Protein levels in paraffin-embedded ileum of C57BL/6 mice across acute Schistosoma mansoni infection

Female C57BL/6 mice were infected through the skin with Schistosoma mansoni cercariae, and the ileum was collected at 5 or 7 weeks after infection, alongside uninfected controls. Adult worms live in the mesenteric and portal veins, and from about week 5 they lay eggs, many of which must cross the intestinal wall to reach the gut lumen, provoking inflammation along the way. Week 7 corresponds to the peak of the acute phase. The tissue was fixed in methanol/DMSO and embedded in paraffin, and proteins were extracted from sections for label-free proteomics.

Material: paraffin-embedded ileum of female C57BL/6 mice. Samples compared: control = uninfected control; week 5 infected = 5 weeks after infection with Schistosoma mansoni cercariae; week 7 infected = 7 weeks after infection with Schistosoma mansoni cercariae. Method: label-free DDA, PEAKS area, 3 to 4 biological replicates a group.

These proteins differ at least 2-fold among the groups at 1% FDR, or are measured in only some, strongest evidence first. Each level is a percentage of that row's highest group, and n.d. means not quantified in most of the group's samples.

symbol,accession,protein name,control,week 5 infected,week 7 infected
Mcpt1,P11034,Mast cell protease 1,n.d.,<1,100
Ighm,P01872,Immunoglobulin heavy constant mu,n.d.,<1,100
Epx,P49290,Eosinophil peroxidase,2,2,100
Prg2,Q61878,Bone marrow proteoglycan,2,n.d.,100
Clca1,Q9D7Z6,Calcium-activated chloride channel regulator 1,9,19,100
Fn1,A0A087WS56,Fibronectin,16,17,100
Tnc,Q80YX1,Tenascin,14,32,100
Muc2,Q80Z19,Mucin-2,19,34,100
Anxa1,P10107,Annexin A1,14,15,100
Aldh9a1,Q9JLJ2,4-trimethylaminobutyraldehyde dehydrogenase,100,95,23
Tgm2,P21981,Protein-glutamine gamma-glutamyltransferase 2,32,43,100
Vim,P20152,Vimentin,37,44,100
Anpep,P97449,Aminopeptidase N,95,100,43

The proteins highest at week 7 include mast cell protease 1, eosinophil peroxidase and bone marrow proteoglycan 2 (eosinophil major basic protein), markers of mast cells and eosinophils typical of a type 2 response to helminth eggs, together with IgM and the goblet-cell products mucin-2 and CLCA1, consistent with the goblet-cell hyperplasia seen in infected intestine. Mast cell protease 1 and IgM were not detected in controls. Enterocyte brush-border aminopeptidase N and ALDH9A1 are lower at week 7, which more likely reflects a changing mix of cell types in an inflamed wall than reduced expression per enterocyte.